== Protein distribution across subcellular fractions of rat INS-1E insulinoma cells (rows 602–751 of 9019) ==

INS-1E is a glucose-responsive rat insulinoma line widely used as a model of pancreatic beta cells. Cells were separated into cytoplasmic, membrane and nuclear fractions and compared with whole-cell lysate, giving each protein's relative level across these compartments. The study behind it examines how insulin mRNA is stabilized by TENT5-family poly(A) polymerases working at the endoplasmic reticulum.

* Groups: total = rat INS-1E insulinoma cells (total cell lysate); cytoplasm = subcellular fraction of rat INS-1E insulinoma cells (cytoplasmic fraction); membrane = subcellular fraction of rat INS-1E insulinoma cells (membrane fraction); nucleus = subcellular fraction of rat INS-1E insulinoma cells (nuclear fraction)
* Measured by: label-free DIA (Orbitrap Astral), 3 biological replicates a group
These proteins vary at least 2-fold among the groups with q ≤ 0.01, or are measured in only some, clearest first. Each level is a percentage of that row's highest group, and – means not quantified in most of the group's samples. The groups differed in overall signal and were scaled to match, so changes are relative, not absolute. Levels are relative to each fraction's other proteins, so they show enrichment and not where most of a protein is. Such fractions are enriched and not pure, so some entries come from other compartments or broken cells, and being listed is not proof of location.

Prkcb (Protein kinase C beta type): total = 32, cytoplasm = 100, membrane = 2, nucleus = 2; Acin1 (Apoptotic chromatin condensation inducer in the nucleus): total = 9, cytoplasm = 2, membrane = 6, nucleus = 100; Papss1 (Bifunctional 3'-phosphoadenosine 5'-phosphosulfate synthase 1): total = 39, cytoplasm = 100, membrane = 2, nucleus = 2; Mapk14 (Mitogen-activated protein kinase 14): total = 41, cytoplasm = 100, membrane = 2, nucleus = 2; Maob (Amine oxidase [flavin-containing] B): total = 36, cytoplasm = <1, membrane = 100, nucleus = 25; Top2a (DNA topoisomerase 2): total = 5, cytoplasm = 2, membrane = 100, nucleus = 8; Snrnp70 (U1 small nuclear ribonucleoprotein 70 kDa): total = 17, cytoplasm = <1, membrane = 10, nucleus = 100; Iqgap1 (IQ motif containing GTPase activating protein 1): total = 24, cytoplasm = 100, membrane = 4, nucleus = 2; Fhod3 (Formin homology 2 domain containing 3): total = 6, cytoplasm = 3, membrane = 2, nucleus = 100; Pycr3 (Pyrroline-5-carboxylate reductase 3): total = 27, cytoplasm = 100, membrane = 2, nucleus = 2; Ctr9 (RNA polymerase-associated protein CTR9 homolog): total = 13, cytoplasm = 2, membrane = 27, nucleus = 100; Eno3 (Beta-enolase): total = 31, cytoplasm = 100, membrane = <1, nucleus = <1; Ubr4 (Ubiquitin protein ligase E3 component n-recognin 4): total = 26, cytoplasm = 100, membrane = 2, nucleus = 4; Ag2 (Uncharacterized protein C11orf96 homolog): total = 16, cytoplasm = 100, membrane = 1, nucleus = –; Pum3 (Pumilio homolog 3): total = 10, cytoplasm = 2, membrane = 11, nucleus = 100; Mapk3 (Mitogen-activated protein kinase 3): total = 37, cytoplasm = 100, membrane = 2, nucleus = 3; Iba57 (Iron-sulfur cluster assembly factor IBA57, mitochondrial): total = 44, cytoplasm = 1, membrane = 100, nucleus = 12; Ndufb11 (NADH dehydrogenase [ubiquinone] 1 beta subcomplex subunit 11, mitochondrial): total = 15, cytoplasm = <1, membrane = 25, nucleus = 100; Caap1 (Caspase activity and apoptosis inhibitor 1): total = 12, cytoplasm = 1, membrane = 13, nucleus = 100; Cyb5r3 (NADH-cytochrome b5 reductase 3): total = 51, cytoplasm = 1, membrane = 100, nucleus = 39; Gyg1 (Glycogenin-1): total = 24, cytoplasm = 100, membrane = 2, nucleus = 2; Ngdn (Neuroguidin): total = 6, cytoplasm = <1, membrane = 4, nucleus = 100; Slk (non-specific serine/threonine protein kinase): total = 26, cytoplasm = 100, membrane = 2, nucleus = 2; Cs (Citrate synthase): total = 43, cytoplasm = <1, membrane = 100, nucleus = 15.
Rsrc1 (Serine/Arginine-related protein 53): total = 4, cytoplasm = –, membrane = 1, nucleus = 100; Alad (Delta-aminolevulinic acid dehydratase): total = 31, cytoplasm = 100, membrane = 1, nucleus = 2; Abracl (Costars family protein ABRACL): total = 29, cytoplasm = 100, membrane = <1, nucleus = <1; Ccdc6 (Coiled-coil domain containing 6): total = 25, cytoplasm = 100, membrane = 5, nucleus = 2; Rbm12b (RNA binding motif protein 12B): total = 5, cytoplasm = –, membrane = 1, nucleus = 100; Myo1e (Unconventional myosin-Ie): total = 22, cytoplasm = 100, membrane = 2, nucleus = 8; Atp1b1 (Sodium/potassium-transporting ATPase subunit beta-1): total = 26, cytoplasm = 1, membrane = 25, nucleus = 100; Slc25a12 (Solute carrier family 25 member 12): total = 25, cytoplasm = 1, membrane = 51, nucleus = 100; Khdrbs1 (KH domain-containing, RNA-binding, signal transduction-associated protein 1): total = 32, cytoplasm = 2, membrane = 68, nucleus = 100; Faf2 (Fas associated factor family member 2): total = 38, cytoplasm = 1, membrane = 100, nucleus = 45; Chuk (Inhibitor of nuclear factor kappa-B kinase subunit alpha): total = 29, cytoplasm = 100, membrane = 2, nucleus = 4; Aldh16a1 (Aldehyde dehydrogenase family 16 member A1): total = 31, cytoplasm = 100, membrane = 2, nucleus = 2; Gga1 (Golgi associated, gamma adaptin ear containing, ARF binding protein 1): total = 30, cytoplasm = 100, membrane = 2, nucleus = 3; Ppcs (Phosphopantothenate--cysteine ligase): total = 37, cytoplasm = 100, membrane = –, nucleus = 2; Leo1 (RNA polymerase-associated protein LEO1): total = 14, cytoplasm = 2, membrane = 26, nucleus = 100; Slc26a2 (Sulfate transporter): total = 37, cytoplasm = 2, membrane = 53, nucleus = 100; Rer1 (Protein RER1): total = 39, cytoplasm = 2, membrane = 100, nucleus = 19; Pcyox1 (Prenylcysteine oxidase 1): total = 56, cytoplasm = 1, membrane = 100, nucleus = 32; Camk4 (Calcium/calmodulin-dependent protein kinase type IV): total = 41, cytoplasm = 100, membrane = 2, nucleus = 3; Add1 (Alpha-adducin): total = 10, cytoplasm = 13, membrane = 2, nucleus = 100; Paics (Bifunctional phosphoribosylaminoimidazole carboxylase/phosphoribosylaminoimidazole succinocarboxamide synthetase): total = 29, cytoplasm = 100, membrane = 4, nucleus = 2; Mob1b (MOB kinase activator 1B): total = 27, cytoplasm = 100, membrane = 2, nucleus = 4; Rock1 (Rho-associated protein kinase): total = 25, cytoplasm = 100, membrane = 3, nucleus = 3; Dars1 (Aspartate--tRNA ligase, cytoplasmic): total = 25, cytoplasm = 100, membrane = 7, nucleus = 2.
Atp1a3 (Sodium/potassium-transporting ATPase subunit alpha): total = 32, cytoplasm = 2, membrane = 42, nucleus = 100; Arpc3 (Actin-related protein 2/3 complex subunit 3): total = 24, cytoplasm = 100, membrane = 2, nucleus = 16; Arpc1a (Actin-related protein 2/3 complex subunit 1A): total = 26, cytoplasm = 100, membrane = 2, nucleus = 44; Tmed9 (Transmembrane emp24 domain-containing protein 9): total = 44, cytoplasm = <1, membrane = 100, nucleus = 32; Leng8 (Leukocyte receptor cluster member 8): total = 21, cytoplasm = 2, membrane = 50, nucleus = 100; Slc25a13 (Electrogenic aspartate/glutamate antiporter SLC25A13, mitochondrial): total = 21, cytoplasm = <1, membrane = 50, nucleus = 100; Hsd17b12 (Very-long-chain 3-oxoacyl-CoA reductase): total = 37, cytoplasm = 1, membrane = 100, nucleus = 14; Yars1 (Tyrosine--tRNA ligase): total = 24, cytoplasm = 100, membrane = 7, nucleus = 2; Aldh3a2 (Aldehyde dehydrogenase family 3 member A2): total = 63, cytoplasm = 2, membrane = 100, nucleus = 46; Suz12 (SUZ12 polycomb repressive complex 2 subunit): total = 8, cytoplasm = 2, membrane = 8, nucleus = 100; Cops7a (COP9 signalosome subunit 7A): total = 32, cytoplasm = 100, membrane = 8, nucleus = 2; Sec61b (Protein transport protein Sec61 subunit beta): total = 43, cytoplasm = <1, membrane = 100, nucleus = 28; Nfs1 (Cysteine desulfurase): total = 37, cytoplasm = 2, membrane = 100, nucleus = 22; Zc3h4 (Zinc finger CCCH-type containing 4): total = 8, cytoplasm = 2, membrane = 14, nucleus = 100; Ccs (Copper chaperone for superoxide dismutase): total = 29, cytoplasm = 100, membrane = 4, nucleus = 2; Hnrnpa0 (Heterogeneous nuclear ribonucleoprotein A0): total = 17, cytoplasm = 2, membrane = 29, nucleus = 100; Uprt (Uracil phosphoribosyltransferase homolog): total = 26, cytoplasm = 100, membrane = 3, nucleus = 1; Pdcd11 (Protein RRP5 homolog): total = 20, cytoplasm = 2, membrane = 12, nucleus = 100; Idh3g (Isocitrate dehydrogenase): total = 30, cytoplasm = 1, membrane = 100, nucleus = 11; Ndufv3 (NADH:ubiquinone oxidoreductase subunit V3): total = 20, cytoplasm = 1, membrane = 36, nucleus = 100; Nubp2 (Cytosolic Fe-S cluster assembly factor NUBP2): total = 37, cytoplasm = 100, membrane = 2, nucleus = 3; Asrgl1 (Isoaspartyl peptidase/L-asparaginase): total = 25, cytoplasm = 100, membrane = 1, nucleus = <1; Chmp5 (Charged multivesicular body protein 5): total = 26, cytoplasm = 100, membrane = 2, nucleus = 5; Ptges3 (Prostaglandin E synthase 3): total = 24, cytoplasm = 100, membrane = 4, nucleus = 2.
Uckl1 (Uridine-cytidine kinase): total = 27, cytoplasm = 100, membrane = 3, nucleus = 2; Emc2 (ER membrane protein complex subunit 2): total = 41, cytoplasm = 2, membrane = 100, nucleus = 22; Tmt1a (Thiol methyltransferase 1A): total = 35, cytoplasm = 1, membrane = 100, nucleus = 17; Qng1 (Queuosine 5'-phosphate N-glycosylase/hydrolase): total = 33, cytoplasm = 100, membrane = 2, nucleus = 2; Snx2 (Sorting nexin-2): total = 32, cytoplasm = 100, membrane = 2, nucleus = 3; Gatad2a (GATA zinc finger domain containing 2A): total = 20, cytoplasm = 2, membrane = 29, nucleus = 100; Ints6 (Integrator complex subunit 6): total = 17, cytoplasm = 2, membrane = 34, nucleus = 100; Mfn2 (Mitofusin-2): total = 33, cytoplasm = 2, membrane = 100, nucleus = 20; Rdh11 (NADP-retinol dehydrogenase): total = 38, cytoplasm = 1, membrane = 100, nucleus = 13; Ssr1 (Translocon-associated protein subunit alpha): total = 28, cytoplasm = <1, membrane = 100, nucleus = 21; Arid1b (AT-rich interaction domain 1B): total = 13, cytoplasm = 2, membrane = 16, nucleus = 100; Tmx3 (Protein disulfide-isomerase TMX3): total = 40, cytoplasm = 2, membrane = 100, nucleus = 21; Ddx18 (ATP-dependent RNA helicase): total = 24, cytoplasm = 1, membrane = 48, nucleus = 100; Tfam (Transcription factor A, mitochondrial): total = 40, cytoplasm = 1, membrane = 100, nucleus = 91; Adprh (ADP-ribosylhydrolase ARH1): total = 42, cytoplasm = 100, membrane = 2, nucleus = 5; Wdr18 (WD repeat-containing protein 18): total = 12, cytoplasm = 2, membrane = 14, nucleus = 100; Pfkfb2 (6-phosphofructo-2-kinase/fructose-2,6-bisphosphatase 2): total = 25, cytoplasm = 100, membrane = 3, nucleus = 2; Lrpprc (Leucine-rich PPR motif-containing protein, mitochondrial): total = 38, cytoplasm = <1, membrane = 100, nucleus = 19; G6pdx (Glucose-6-phosphate 1-dehydrogenase): total = 40, cytoplasm = 100, membrane = 4, nucleus = 2; Pdcd6ip (Programmed cell death 6-interacting protein): total = 36, cytoplasm = 100, membrane = 3, nucleus = 6; Stip1 (Stress-induced-phosphoprotein 1): total = 36, cytoplasm = 100, membrane = 4, nucleus = 2; Hsd17b10 (3-hydroxyacyl-CoA dehydrogenase type-2): total = 44, cytoplasm = 1, membrane = 100, nucleus = 29; Smarca4 (SWI/SNF related, matrix associated, actin dependent regulator of chromatin, subfamily a, member 4): total = 15, cytoplasm = 2, membrane = 20, nucleus = 100; Arpc1b (Actin-related protein 2/3 complex subunit 1B): total = 25, cytoplasm = 100, membrane = 2, nucleus = 39.
Arvcf (ARVCF, delta catenin family member): total = 12, cytoplasm = 2, membrane = 10, nucleus = 100; Aimp1 (Aminoacyl tRNA synthetase complex-interacting multifunctional protein 1): total = 23, cytoplasm = 100, membrane = 9, nucleus = 2; Acsl5 (Long-chain-fatty-acid--CoA ligase 5): total = 38, cytoplasm = 2, membrane = 100, nucleus = 17; Eif4h (Eukaryotic translation initiation factor 4H): total = 32, cytoplasm = 100, membrane = 2, nucleus = 1; Mta2 (Metastasis associated 1 family, member 2): total = 15, cytoplasm = 2, membrane = 19, nucleus = 100; Cfdp1 (Craniofacial development protein 1): total = 32, cytoplasm = 100, membrane = 2, nucleus = 13; Psme2 (Proteasome activator complex subunit 2): total = 39, cytoplasm = 100, membrane = 2, nucleus = 1; Thumpd1 (THUMP domain-containing protein 1): total = 31, cytoplasm = 100, membrane = 5, nucleus = 2; Tasor (Transcription activation suppressor): total = 7, cytoplasm = 3, membrane = 6, nucleus = 100; Smpd4 (Sphingomyelin phosphodiesterase 4): total = 9, cytoplasm = 1, membrane = 12, nucleus = 100; Prnp (Major prion protein): total = 17, cytoplasm = 3, membrane = 23, nucleus = 100; Phb1 (Prohibitin 1): total = 43, cytoplasm = <1, membrane = 100, nucleus = 70; Osbp (Oxysterol-binding protein): total = 25, cytoplasm = 100, membrane = 11, nucleus = 2; Mau2 (MAU2 chromatid cohesion factor homolog): total = 11, cytoplasm = 2, membrane = 16, nucleus = 100; Nvl (Nuclear VCP-like): total = 7, cytoplasm = 2, membrane = 3, nucleus = 100; Rps19bp1 (Active regulator of SIRT1): total = 9, cytoplasm = 2, membrane = 16, nucleus = 100; Tfg (Trafficking from ER to golgi regulator): total = 21, cytoplasm = 100, membrane = 1, nucleus = 3; Cops7b (COP9 signalosome subunit 7B): total = 35, cytoplasm = 100, membrane = 5, nucleus = 2; Uba3 (NEDD8-activating enzyme E1 catalytic subunit): total = 32, cytoplasm = 100, membrane = 2, nucleus = 2; LOC134480898 (Glyceraldehyde-3-phosphate dehydrogenase): total = 14, cytoplasm = 100, membrane = 1, nucleus = 1; Tmem164 (Transmembrane protein 164): total = 25, cytoplasm = 1, membrane = 100, nucleus = 12; Dnajc3 (DnaJ homolog subfamily C member 3): total = 40, cytoplasm = <1, membrane = 100, nucleus = 20; Arhgap35 (Rho GTPase-activating protein 35): total = 28, cytoplasm = 100, membrane = 3, nucleus = 2; Map3k3 (Mitogen activated protein kinase kinase kinase 3): total = 31, cytoplasm = 100, membrane = 2, nucleus = 3.
Ndufb4 (NADH dehydrogenase [ubiquinone] 1 beta subcomplex subunit 4): total = 30, cytoplasm = <1, membrane = 27, nucleus = 100; Arpc2 (Actin-related protein 2/3 complex subunit 2): total = 25, cytoplasm = 100, membrane = 2, nucleus = 42; Safb (Scaffold attachment factor B): total = 12, cytoplasm = 2, membrane = 13, nucleus = 100; Pnp (Purine nucleoside phosphorylase): total = 31, cytoplasm = 100, membrane = <1, nucleus = <1; Rock2 (Rho-associated protein kinase 2): total = 22, cytoplasm = 100, membrane = 3, nucleus = 3; Shpk (Sedoheptulokinase): total = 32, cytoplasm = 100, membrane = 1, nucleus = –; Ube2r2 (Ubiquitin-conjugating enzyme E2R 2): total = 26, cytoplasm = 100, membrane = <1, nucleus = 2; Iars1 (Isoleucine--tRNA ligase, cytoplasmic): total = 24, cytoplasm = 100, membrane = 8, nucleus = 2; Stk24 (Serine/threonine-protein kinase 24): total = 32, cytoplasm = 100, membrane = 6, nucleus = 3; Rbfox2 (RNA binding protein fox-1 homolog 2): total = 10, cytoplasm = 1, membrane = 10, nucleus = 100; Cars1 (Cysteine--tRNA ligase, cytoplasmic): total = 31, cytoplasm = 100, membrane = 13, nucleus = 2; Timm50 (Mitochondrial import inner membrane translocase subunit TIM50): total = 35, cytoplasm = <1, membrane = 100, nucleus = 70; Cdc73 (Parafibromin): total = 15, cytoplasm = 2, membrane = 31, nucleus = 100; Rbm39 (RNA binding motif protein 39): total = 14, cytoplasm = 2, membrane = 21, nucleus = 100; Mafg (Transcription factor MafG): total = 14, cytoplasm = 2, membrane = 15, nucleus = 100; Slc25a5 (ADP/ATP translocase 2): total = 24, cytoplasm = <1, membrane = 64, nucleus = 100; Hdgf (Hepatoma-derived growth factor): total = 29, cytoplasm = 100, membrane = 7, nucleus = 2; Specc1l (Cytospin-A): total = 6, cytoplasm = 2, membrane = 4, nucleus = 100; Hnrnpf (Heterogeneous nuclear ribonucleoprotein F): total = 10, cytoplasm = 2, membrane = 7, nucleus = 100; Tomm22 (Mitochondrial import receptor subunit TOM22 homolog): total = 16, cytoplasm = <1, membrane = 15, nucleus = 100; Cdv3 (Carnitine deficiency-associated gene expressed in ventricle 3): total = 24, cytoplasm = 100, membrane = 2, nucleus = –; Cisd1 (CDGSH iron-sulfur domain-containing protein 1): total = 51, cytoplasm = <1, membrane = 100, nucleus = 74; Zc2hc1a (Zinc finger C2HC domain-containing protein 1A): total = 31, cytoplasm = 100, membrane = 2, nucleus = 2; Ints1 (Integrator complex subunit 1): total = 17, cytoplasm = 2, membrane = 34, nucleus = 100.
Ablim2 (Actin binding LIM protein family, member 2): total = 8, cytoplasm = 4, membrane = 3, nucleus = 100; Csk (Tyrosine-protein kinase CSK): total = 26, cytoplasm = 100, membrane = 2, nucleus = 2; Sec22b (Vesicle-trafficking protein SEC22b): total = 44, cytoplasm = <1, membrane = 100, nucleus = 25; Camk1 (Calcium/calmodulin-dependent protein kinase type 1): total = 29, cytoplasm = 100, membrane = <1, nucleus = 3; Ugdh (UDP-glucose 6-dehydrogenase): total = 42, cytoplasm = 100, membrane = 3, nucleus = 2; Ppib (Peptidyl-prolyl cis-trans isomerase B): total = 35, cytoplasm = 1, membrane = 100, nucleus = 46.